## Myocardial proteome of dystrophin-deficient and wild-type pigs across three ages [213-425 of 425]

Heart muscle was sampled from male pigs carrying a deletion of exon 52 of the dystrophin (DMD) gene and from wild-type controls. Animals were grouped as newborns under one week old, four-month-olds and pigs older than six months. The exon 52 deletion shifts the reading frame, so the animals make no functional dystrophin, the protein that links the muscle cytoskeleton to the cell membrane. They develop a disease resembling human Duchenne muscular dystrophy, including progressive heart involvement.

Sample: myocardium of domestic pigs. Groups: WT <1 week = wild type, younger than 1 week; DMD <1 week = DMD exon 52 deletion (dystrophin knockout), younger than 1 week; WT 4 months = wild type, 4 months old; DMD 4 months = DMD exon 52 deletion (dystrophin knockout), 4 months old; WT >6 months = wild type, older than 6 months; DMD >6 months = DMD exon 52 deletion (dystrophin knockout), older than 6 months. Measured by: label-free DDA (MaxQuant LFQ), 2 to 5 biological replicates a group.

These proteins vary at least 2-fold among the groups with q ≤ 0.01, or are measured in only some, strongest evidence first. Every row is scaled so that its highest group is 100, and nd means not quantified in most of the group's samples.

| id | protein | WT <1 week | DMD <1 week | WT 4 months | DMD 4 months | WT >6 months | DMD >6 months |
| --- | --- | --- | --- | --- | --- | --- | --- |
| ANXA2 | Annexin A2 | 85 | 100 | 61 | 57 | 46 | 64 |
| XP_020946047.1 | plectin isoform X24 | 49 | 50 | 83 | 91 | 100 | 87 |
| NP_001230595.1 | alpha-actinin-2 | 48 | 54 | 79 | 82 | 96 | 100 |
| XP_001927120.1 | carbonyl reductase family member 4 isoform X1 | 25 | 29 | 100 | 95 | 64 | 69 |
| CKB | Creatine kinase B-type | 97 | 100 | 29 | 17 | 17 | 30 |
| XP_020947462.1 | nascent polypeptide-associated complex subunit alpha isoform X1 | 100 | 71 | 44 | 42 | 30 | 34 |
| XP_020943985.1 | sodium/calcium exchanger 1 isoform X10 | 100 | 87 | 41 | 41 | 26 | 37 |
| XP_020952097.1 | far upstream element-binding protein 1 isoform X16 | 100 | 90 | 45 | 40 | 36 | nd |
| XP_020939035.1 | obscurin isoform X31 | 45 | 57 | 80 | 93 | 92 | 100 |
| XP_020947197.1 | myosin-9 | 100 | 39 | 41 | 41 | 36 | 43 |
| AHCY | Adenosylhomocysteinase | 83 | 100 | 55 | 58 | 47 | 44 |
| RPS16 | Small ribosomal subunit protein uS9 | 100 | 72 | 47 | 47 | 37 | 45 |
| RPN1 | Dolichyl-diphosphooligosaccharide--protein glycosyltransferase subunit 1 | 100 | 61 | 37 | 37 | 18 | 27 |
| SDHC | Succinate dehydrogenase cytochrome b560 subunit, mitochondrial | 38 | 29 | 36 | 36 | 69 | 100 |
| XP_020955928.1 | aminoacyl tRNA synthase complex-interacting multifunctional protein 1 isoform X1 | 100 | 83 | 45 | nd | nd | 35 |
| CLU | Clusterin | 32 | 28 | 44 | 43 | 35 | 100 |
| RPS21 | Small ribosomal subunit protein eS21 | 100 | 85 | 47 | 53 | 46 | 46 |
| NP_001230356.1 | T-complex protein 1 subunit alpha | 100 | 86 | 59 | 62 | 47 | 56 |
| XP_020921708.1 | clathrin heavy chain 1 isoform X3 | 100 | 75 | 60 | 51 | 49 | 58 |
| Jup | Junction plakoglobin | 65 | 100 | 53 | 62 | 48 | 57 |
| XP_005662039.1 | protein ABHD11 isoform X1 | 73 | 100 | 62 | 42 | 63 | 60 |
| CTSB | Cathepsin B | 79 | 100 | 43 | 32 | 41 | 44 |
| XP_020953698.1 | DNA-(apurinic or apyrimidinic site) lyase isoform X1 | 64 | 100 | nd | 38 | nd | nd |
| RPS28 | Small ribosomal subunit protein eS28 | 100 | 80 | 56 | 52 | 40 | 43 |
| NP_001161887.1 | non-specific lipid-transfer protein | 100 | 79 | 51 | 56 | 46 | 37 |
| XP_020928360.1 | GTP-binding nuclear protein Ran | 93 | 100 | 62 | 60 | 47 | 51 |
| NP_001233172.1 | carnitine O-palmitoyltransferase 2, mitochondrial precursor | 44 | 39 | 72 | 68 | 100 | 83 |
| UGP2 | UTP--glucose-1-phosphate uridylyltransferase | 38 | 49 | 86 | 67 | 100 | 69 |
| XP_020924205.1 | guanine nucleotide-binding protein G(i) subunit alpha-2 isoform X1 | 100 | 93 | 44 | 37 | 47 | 41 |
| CFL1 | Cofilin-1 | 100 | 70 | 53 | 50 | 47 | 51 |
| MB | Myoglobin | 42 | 59 | 91 | 77 | 100 | 86 |
| XP_005664555.1 | cytochrome c oxidase subunit 6B1 isoform X1 | 47 | 56 | 79 | 69 | 100 | 81 |
| NP_001163993.1 | T-complex protein 1 subunit eta | 100 | 78 | 58 | 59 | 46 | 50 |
| XP_020946119.1 | elongation factor 1-delta isoform X2 | 100 | 66 | 63 | 57 | 54 | 49 |
| NP_001230144.1 | exportin-2 | 100 | 79 | 51 | 50 | 40 | 29 |
| PCCA | Propionyl-CoA carboxylase alpha chain, mitochondrial | 44 | 56 | 87 | 92 | 95 | 100 |
| XP_020954121.1 | chloride intracellular channel protein 1 | 100 | 81 | 50 | 42 | 43 | 49 |
| XP_005670765.1 | short-chain specific acyl-CoA dehydrogenase, mitochondrial isoform X1 | 48 | 60 | 79 | 81 | 100 | 87 |
| XP_005668066.2 | cytochrome b5 reductase 1 isoform X1 | 35 | 36 | 56 | 64 | 94 | 100 |
| XP_003131621.3 | acyl-CoA synthetase family member 2, mitochondrial isoform X1 | 30 | 39 | 68 | 63 | 100 | 85 |
| XP_013854647.1 | polyadenylate-binding protein 4 isoform X11 | 100 | 67 | 46 | 42 | 39 | 35 |
| XP_020957715.1 | NLR family member X1 isoform X1 | nd | nd | 31 | nd | 100 | 48 |
| XP_020942455.1 | 40S ribosomal protein S2 | 100 | 65 | 41 | 44 | 44 | 41 |
| RPL32 | Large ribosomal subunit protein eL32 | 100 | 54 | 29 | nd | 40 | 33 |
| DLST | Dihydrolipoyllysine-residue succinyltransferase component of 2-oxoglutarate dehydrogenase complex, mitochondrial | 42 | 46 | 77 | 72 | 100 | 93 |
| XP_020951657.1 | adenylyl cyclase-associated protein 1 isoform X1 | 100 | 62 | 50 | 40 | 36 | 54 |
| VTN | Vitronectin | 57 | 29 | 73 | 63 | 71 | 100 |
| XP_003134215.1 | NADH dehydrogenase | 49 | 50 | 92 | 90 | 100 | 81 |
| XP_020941477.1 | mimecan isoform X1 | 32 | 33 | 80 | 71 | 57 | 100 |
| XP_001926664.3 | cytochrome b-c1 complex subunit 1, mitochondrial isoform X4 | 48 | 51 | 83 | 75 | 100 | 93 |
| XP_001925971.4 | plastin-3 | 100 | 80 | 68 | 25 | 41 | 79 |
| XP_003359993.1 | alpha-1-syntrophin | 71 | 65 | 100 | nd | 79 | 41 |
| STAT1 | Signal transducer and activator of transcription 1 | 100 | 52 | nd | nd | nd | 22 |
| NP_001163991.1 | T-complex protein 1 subunit beta | 100 | 85 | 62 | 64 | 46 | 52 |
| XP_001929141.1 | ubiquinone biosynthesis monooxygenase COQ6, mitochondrial | 48 | 62 | 90 | 88 | 100 | 90 |
| LDHB | L-lactate dehydrogenase B chain | 50 | 59 | 85 | 76 | 84 | 100 |
| XP_020935185.1 | four and a half LIM domains protein 1 isoform X5 | 32 | 45 | 64 | 64 | 65 | 100 |
| XP_003132938.1 | phosphatidylethanolamine-binding protein 1 isoform X1 | 46 | 66 | 87 | 81 | 100 | 87 |
| NP_001231568.1 | histidine-rich glycoprotein precursor | 33 | 32 | 100 | 69 | 69 | 96 |
| XP_005666843.1 | septin-11 isoform X8 | 100 | 86 | 63 | 55 | 41 | 48 |
| XP_020924841.1 | 26S proteasome non-ATPase regulatory subunit 6 | 100 | 88 | 66 | 53 | 55 | 47 |
| XP_020957538.1 | heterogeneous nuclear ribonucleoprotein D-like isoform X2 | 87 | 100 | 46 | 46 | nd | nd |
| XP_003481921.1 | 40S ribosomal protein S19 isoform X2 | 100 | 67 | 46 | 46 | 38 | 38 |
| XP_003356484.1 | plasminogen activator inhibitor 1 RNA-binding protein isoform X3 | 100 | 65 | 39 | nd | 35 | 37 |
| XP_020953511.1 | 60S ribosomal protein L10a isoform X1 | 100 | 58 | 46 | 46 | 35 | 43 |
| XP_020957795.1 | isobutyryl-CoA dehydrogenase, mitochondrial isoform X3 | 37 | 70 | 88 | 84 | 100 | 78 |
| XP_003354827.1 | prenylcysteine oxidase 1 | 54 | 45 | 71 | 100 | 74 | 77 |
| NP_001230406.1 | 26S proteasome non-ATPase regulatory subunit 2 | 100 | 75 | 46 | 47 | 43 | 45 |
| XP_020923822.1 | 26S proteasome non-ATPase regulatory subunit 5 | 87 | 100 | 70 | 63 | 60 | 36 |
| RPL23 | Large ribosomal subunit protein uL14 | 100 | 70 | 44 | 39 | 48 | 40 |
| XP_005663367.1 | farnesyl pyrophosphate synthase isoform X4 | 100 | 76 | 45 | nd | 44 | 44 |
| XP_005657399.1 | RNA-binding protein EWS isoform X11 | 91 | 100 | 36 | nd | nd | nd |
| XP_003124114.4 | dihydropyrimidinase-related protein 3 | 98 | 100 | 76 | 62 | 47 | 68 |
| NP_001172107.1 | NADH dehydrogenase | 43 | 56 | 100 | 88 | 97 | 84 |
| XP_003132080.1 | fatty aldehyde dehydrogenase isoform X2 | 50 | 36 | 90 | 79 | 75 | 100 |
| XP_003127050.1 | cytochrome b-c1 complex subunit Rieske, mitochondrial | 50 | 55 | 84 | 83 | 100 | 95 |
| EIF2S3 | Eukaryotic translation initiation factor 2 subunit 3 | 100 | 66 | 43 | 44 | 32 | 42 |
| XP_020955502.1 | histone H2B type 1-J | 79 | 100 | 44 | 53 | 37 | 37 |
| GOT1 | Aspartate aminotransferase, cytoplasmic | 44 | 53 | 72 | 76 | 100 | 93 |
| NP_001231011.1 | enoyl- | 49 | 64 | 78 | 96 | 100 | 99 |
| NP_001116555.1 | 2-oxoisovalerate dehydrogenase subunit alpha, mitochondrial | 40 | 61 | 75 | 100 | 83 | 91 |
| XP_005672588.2 | methylcrotonoyl-CoA carboxylase beta chain, mitochondrial | 42 | 64 | 79 | 89 | 92 | 100 |
| XP_013854793.2 | dnaJ homolog subfamily B member 4 isoform X1 | 49 | 51 | 85 | 99 | 91 | 100 |
| SLC25A6 | ADP/ATP translocase 3 | 93 | 100 | 45 | 54 | 44 | 49 |
| XP_020939375.1 | glutaryl-CoA dehydrogenase, mitochondrial isoform X3 | nd | 25 | 58 | 53 | 100 | 82 |
| NP_001229990.1 | alpha-actinin-1 | 91 | 100 | 64 | 66 | 42 | 70 |
| XP_020950419.1 | AP-2 complex subunit alpha-1 isoform X2 | 100 | 67 | nd | nd | 55 | 38 |
| XP_001924678.3 | hepatoma-derived growth factor isoform X2 | 55 | 100 | 51 | 55 | 42 | 35 |
| RPS20 | Small ribosomal subunit protein uS10 | 100 | 71 | 41 | 42 | nd | 47 |
| XP_005665216.2 | tubulointerstitial nephritis antigen-like isoform X1 | 42 | 41 | 64 | 73 | 88 | 100 |
| AK1 | Adenylate kinase isoenzyme 1 | 45 | 56 | 76 | 70 | 100 | 80 |
| RPS12 | Small ribosomal subunit protein eS12 | 100 | 84 | 59 | 52 | 47 | 47 |
| ATP5IF1 | ATPase inhibitor, mitochondrial | 100 | 29 | 82 | 71 | 64 | 93 |
| XP_020954305.1 | serine/arginine-rich splicing factor 3 | 93 | 100 | 44 | nd | nd | nd |
| XP_001928782.2 | 26S protease regulatory subunit 10B | 100 | 79 | 67 | 60 | 47 | 34 |
| XP_020942776.1 | four and a half LIM domains protein 2 | 39 | 61 | 62 | 63 | 100 | 86 |
| NP_001131091.1 | 40S ribosomal protein S3a | 100 | 67 | 40 | 40 | 42 | 42 |
| XP_013834051.1 | 60S ribosomal protein L9 isoform X1 | 100 | 65 | 33 | 35 | nd | nd |
| XP_020930257.1 | septin-2 isoform X2 | 100 | 91 | 58 | 54 | 49 | 49 |
| XP_003122718.1 | transmembrane protein 109 | nd | 34 | 82 | 89 | 100 | nd |
| XP_020925095.1 | ras-related protein Rab-7a isoform X1 | 100 | 68 | 47 | 41 | 35 | 46 |
| NP_001090953.1 | cytochrome c oxidase subunit 7A2, mitochondrial | 100 | 75 | 32 | nd | nd | 47 |
| TPT1 | Translationally-controlled tumor protein | 100 | 93 | 58 | 64 | 55 | 46 |
| NP_001157478.1 | protein AMBP precursor | 45 | 36 | 57 | 60 | 55 | 100 |
| XP_003129968.1 | 40S ribosomal protein S25 | 100 | 63 | 49 | 53 | 44 | 58 |
| XP_020924181.1 | transforming protein RhoA isoform X1 | 100 | 60 | 36 | 34 | 44 | 52 |
| NP_001230874.1 | heat shock protein 75 kDa, mitochondrial | 100 | 59 | 46 | 38 | 45 | 36 |
| XP_020942213.1 | 40S ribosomal protein S15a isoform X2 | 100 | 63 | 42 | nd | 41 | nd |
| NP_001231937.1 | 26S proteasome regulatory subunit 7 | 100 | 68 | 39 | 50 | 35 | 40 |
| XP_020934645.1 | chromobox protein homolog 3 isoform X2 | 77 | 100 | 43 | 42 | nd | nd |
| XP_003121938.1 | 40S ribosomal protein S6 isoform X1 | 100 | 63 | 48 | 46 | 40 | 47 |
| NP_001357766.1 | PALM2-AKAP2 protein isoform 1 (PALM2-AKAP2) | 63 | 100 | 48 | 42 | 30 | 28 |
| RDX | Radixin | 96 | 100 | 69 | 67 | 52 | 49 |
| DSTN | Destrin | 82 | 100 | 56 | 53 | 44 | 56 |
| XP_005659919.2 | 60S ribosomal protein L4 | 100 | 62 | 34 | nd | 50 | 48 |
| XP_020955153.1 | acyl-coenzyme A thioesterase 1-like | 45 | 57 | 78 | 76 | 98 | 100 |
| XP_020949447.1 | pyruvate dehydrogenase phosphatase regulatory subunit, mitochondrial isoform X1 | 41 | 49 | 67 | 86 | 100 | 73 |
| ATP1B1 | Sodium/potassium-transporting ATPase subunit beta-1 | 78 | 100 | 53 | 49 | 51 | 51 |
| XP_005660829.1 | neutral alpha-glucosidase AB isoform X3 | 100 | 58 | 46 | 50 | 33 | 31 |
| NP_001191212.1 | 40S ribosomal protein S4, X isoform | 100 | 71 | 47 | 45 | 49 | 47 |
| NP_001230732.1 | nuclear migration protein nudC | 100 | 74 | 56 | 39 | 39 | nd |
| XP_020938559.1 | 2-oxoisovalerate dehydrogenase subunit beta, mitochondrial isoform X1 | 46 | 70 | 69 | 100 | 80 | 82 |
| XP_001925420.4 | EF-hand domain-containing protein D1 isoform X1 | 41 | 40 | 87 | 76 | 75 | 100 |
| XP_020927605.1 | heterogeneous nuclear ribonucleoprotein H3 isoform X2 | 87 | 100 | 57 | nd | 53 | 35 |
| XP_003126030.2 | NADH-cytochrome b5 reductase 3-like | 43 | 29 | 57 | 67 | 44 | 100 |
| XP_020925548.1 | methylcrotonoyl-CoA carboxylase subunit alpha, mitochondrial isoform X3 | 46 | 65 | 86 | 85 | 100 | 94 |
| XP_020957143.1 | fibrinogen alpha chain isoform X2 | 73 | 37 | 77 | 44 | 84 | 100 |
| NP_001177161.2 | 2,4-dienoyl-CoA reductase, mitochondrial | 46 | 50 | 73 | 57 | 79 | 100 |
| XP_005671982.1 | lupus La protein | 100 | 87 | nd | 46 | nd | nd |
| XP_005661458.2 | NADH dehydrogenase | 48 | 52 | 94 | 100 | 85 | 82 |
| NP_001230999.1 | 40S ribosomal protein S11 | 100 | 67 | 40 | 35 | 51 | 41 |
| XP_020923904.1 | popeye domain-containing protein 2 isoform X1 | 79 | 100 | 41 | 32 | 32 | 35 |
| XP_020932993.1 | microtubule-associated protein RP/EB family member 1 isoform X1 | 100 | 94 | 65 | 54 | 35 | 45 |
| CFB | Complement factor B | 43 | 33 | 53 | 53 | 62 | 100 |
| XP_003121745.2 | plasminogen activator inhibitor 2 | 55 | 48 | 100 | 81 | 84 | 87 |
| XP_020955331.1 | serpin A3-8 | 33 | 33 | 64 | 73 | 58 | 100 |
| XP_020926898.1 | fragile X mental retardation syndrome-related protein 1 isoform X2 | 100 | 68 | 47 | 52 | 49 | 48 |
| XP_020927726.1 | protein SET isoform X3 | 100 | 92 | 47 | 53 | 56 | 54 |
| XP_020936397.1 | filamin-A isoform X10 | 100 | 53 | 42 | 42 | 31 | 54 |
| RPL22 | Large ribosomal subunit protein eL22 | 100 | 74 | 52 | 52 | 41 | 40 |
| ANXA1 | Annexin A1 | 100 | 70 | 76 | 62 | 39 | 57 |
| VIM | Vimentin | 100 | 72 | 63 | 54 | 43 | 61 |
| NP_001123430.1 | antithrombin-III precursor | 54 | 45 | 66 | 68 | 62 | 100 |
| XP_020945244.1 | transgelin-2 | 100 | 48 | 59 | 56 | 44 | 42 |
| XP_020942055.1 | cytochrome c oxidase subunit 6A2, mitochondrial | 40 | 42 | 41 | 31 | 68 | 100 |
| NP_001231313.1 | alpha-soluble NSF attachment protein | 100 | 83 | 49 | 66 | 47 | 53 |
| XP_003125697.1 | dermatopontin | 36 | 36 | 78 | 65 | 71 | 100 |
| XP_005659544.1 | asparagine--tRNA ligase, cytoplasmic isoform X1 | 100 | 88 | 53 | nd | 46 | nd |
| ATP5MF | ATP synthase F(0) complex subunit f, mitochondrial | 53 | 35 | 92 | 83 | 100 | 89 |
| RPL10 | Large ribosomal subunit protein uL16 | 100 | 46 | 40 | nd | 48 | 40 |
| CNN1 | Calponin-1 | nd | 34 | 49 | nd | nd | 100 |
| RPS18 | Small ribosomal subunit protein uS13 | 100 | 66 | 51 | 41 | 46 | 44 |
| XP_003482544.2 | 60S ribosomal protein L27a | 100 | 65 | 47 | 51 | 43 | 50 |
| NP_001231042.1 | fibrinogen beta chain precursor | 70 | 41 | 75 | 46 | 80 | 100 |
| XP_020933877.1 | laminin subunit alpha-5 isoform X2 | 63 | 76 | 61 | 67 | 34 | 100 |
| APOA1 | Apolipoprotein A-I | 100 | 38 | 48 | 35 | 62 | 67 |
| NP_001231022.1 | glucosamine-6-phosphate isomerase 1 | 76 | 100 | 60 | 59 | 47 | 63 |
| NP_001230581.1 | proteasome subunit alpha type-7 | 100 | 90 | 47 | 59 | 57 | 56 |
| NP_001231453.1 | fibrinogen gamma chain precursor | 70 | 39 | 72 | 41 | 76 | 100 |
| XP_020942451.1 | 60S ribosomal protein L3-like isoform X3 | 35 | nd | 83 | 100 | 84 | 77 |
| XP_020935134.1 | apoptosis-inducing factor 1, mitochondrial isoform X1 | 55 | 43 | 86 | 79 | 100 | 82 |
| XP_001925705.4 | serine--tRNA ligase, cytoplasmic | 100 | 81 | 64 | 58 | 44 | 63 |
| XP_001927122.3 | adipocyte plasma membrane-associated protein | 57 | 45 | 91 | 85 | 90 | 100 |
| XP_003480866.3 | ATP-dependent Clp protease proteolytic subunit, mitochondrial | 48 | 58 | 71 | 83 | 100 | 72 |
| NP_001090937.1 | cytochrome c oxidase subunit NDUFA4 | 61 | 47 | 63 | 51 | 100 | 85 |
| PSME1 | Proteasome activator complex subunit 1 | 100 | 83 | 49 | 61 | 51 | 51 |
| XP_020931513.1 | NADH dehydrogenase | 49 | 55 | 80 | 81 | 100 | nd |
| XP_003134309.3 | arginine-hydroxylase NDUFAF5, mitochondrial isoform X1 | nd | 37 | nd | nd | 100 | nd |
| XP_001925937.3 | 26S proteasome non-ATPase regulatory subunit 1 | 100 | 76 | 43 | nd | nd | nd |
| NP_001231271.1 | omega-amidase NIT2 | 45 | 71 | 76 | 100 | 87 | 82 |
| XP_005660979.1 | 26S protease regulatory subunit 6A isoform X2 | 100 | 86 | 77 | 66 | 49 | 51 |
| NP_001182266.1 | peptidyl-prolyl cis-trans isomerase FKBP4 | 100 | 63 | 51 | nd | 41 | 40 |
| NP_001137400.1 | xin actin-binding repeat-containing protein 1 | 74 | 100 | 50 | 61 | 47 | 71 |
| XP_003480935.1 | receptor expression-enhancing protein 5 | 55 | 45 | 93 | 100 | 81 | 89 |
| XP_003132594.1 | NADH dehydrogenase | 54 | 49 | 99 | 100 | 90 | 81 |
| XP_020933471.1 | RNA-binding protein Raly isoform X7 | 100 | 81 | 40 | nd | nd | nd |
| XP_005665433.3 | nexilin isoform X2 | 100 | 96 | 72 | 59 | 50 | 57 |
| XP_020945342.1 | heterogeneous nuclear ribonucleoprotein Q isoform X3 | 100 | 77 | 60 | 50 | 46 | 70 |
| PLIN3 | Perilipin-3 | 41 | 56 | 70 | 82 | 70 | 100 |
| XP_020946757.1 | sulfite oxidase, mitochondrial isoform X2 | 49 | 56 | 82 | 89 | 65 | 100 |
| GLRX | Glutaredoxin-1 | 70 | 43 | 68 | 90 | 94 | 100 |
| AKR1A1 | Aldo-keto reductase family 1 member A1 | 77 | 100 | 56 | 57 | 46 | 61 |
| NP_001230525.1 | KH domain-containing, RNA-binding, signal transduction-associated protein 1 | 80 | 100 | 57 | nd | nd | 42 |
| MT-CO2 | Cytochrome c oxidase subunit 2 | 48 | 46 | 67 | 63 | 100 | 94 |
| MT-ND5 | NADH-ubiquinone oxidoreductase chain 5 | 60 | 41 | 84 | 67 | 90 | 100 |
| MT-ND4 | NADH-ubiquinone oxidoreductase chain 4 | 45 | 48 | 100 | 74 | 90 | 78 |
| NP_001231927.1 | transcription factor BTF3 | 100 | 62 | nd | nd | 43 | 44 |
| XP_003131544.1 | 26S proteasome non-ATPase regulatory subunit 3 | 100 | 67 | 46 | nd | 44 | 51 |
| XP_003359413.1 | gamma-adducin isoform X2 | 99 | 100 | 49 | 54 | 58 | 65 |
| XP_005669590.1 | inosine-5-monophosphate dehydrogenase 2 isoform X1 | 100 | 85 | nd | nd | nd | 42 |
| XP_005657832.1 | septin-7 isoform X5 | 100 | 97 | 63 | 66 | 53 | 50 |
| XP_005670078.1 | AP-2 complex subunit mu isoform X1 | 100 | 61 | nd | nd | nd | 44 |
| XP_003130369.3 | calcyclin-binding protein isoform X1 | 100 | 93 | 80 | nd | 62 | 50 |
| NP_001155875.1 | ubiquitin thioesterase OTUB1 | 96 | 100 | 76 | 65 | 48 | 63 |
| THOP1 | Thimet oligopeptidase | 69 | 100 | 53 | 63 | 51 | 46 |
| ACADM | Medium-chain specific acyl-CoA dehydrogenase, mitochondrial | 72 | 44 | 79 | 70 | 100 | 88 |
| NP_001231616.1 | 60S ribosomal protein L36 | 100 | 75 | 65 | 62 | 49 | 47 |
| RPS23 | Small ribosomal subunit protein uS12 | 100 | 70 | 48 | nd | 42 | 53 |
| RPL27 | Large ribosomal subunit protein eL27 | 100 | 69 | 57 | nd | nd | 47 |
| VAPB | Vesicle-associated membrane protein-associated protein B | 67 | 50 | 93 | 100 | 82 | 91 |
| XP_013837621.1 | elongation factor G, mitochondrial isoform X2 | 100 | 78 | 47 | nd | nd | nd |
| XP_020932660.1 | NAD(P) transhydrogenase, mitochondrial isoform X1 | 54 | 49 | 90 | 90 | 100 | 98 |
| NP_001020387.1 | histone H1.2 | 70 | 100 | 80 | 91 | 44 | 61 |
| DCTN2 | Dynactin subunit 2 | 100 | 93 | 77 | 78 | 46 | 68 |
| TPM4 | Tropomyosin alpha-4 chain | 100 | 51 | 65 | 76 | 45 | 50 |
| XP_020935064.1 | cold-inducible RNA-binding protein isoform X2 | 48 | 100 | nd | nd | nd | nd |
| XP_001928370.3 | tubulin alpha-4A chain | nd | nd | 64 | 49 | 100 | 75 |
| XP_003135104.1 | NADH dehydrogenase | 52 | 50 | 88 | 100 | 80 | 80 |
| XP_020951648.1 | cytosolic 5-nucleotidase 1A | nd | nd | 48 | 50 | 100 | 51 |
| XP_003128108.1 | 40S ribosomal protein S8 | 100 | 64 | 52 | 46 | 51 | 51 |
| DDO | D-aspartate oxidase | 81 | 100 | nd | 53 | 63 | 49 |
| XP_020934878.1 | ras-related protein Ral-A isoform X1 | 85 | 100 | 64 | nd | nd | 46 |
| NP_001231575.1 | NADH dehydrogenase | 53 | 48 | 100 | 87 | 96 | 90 |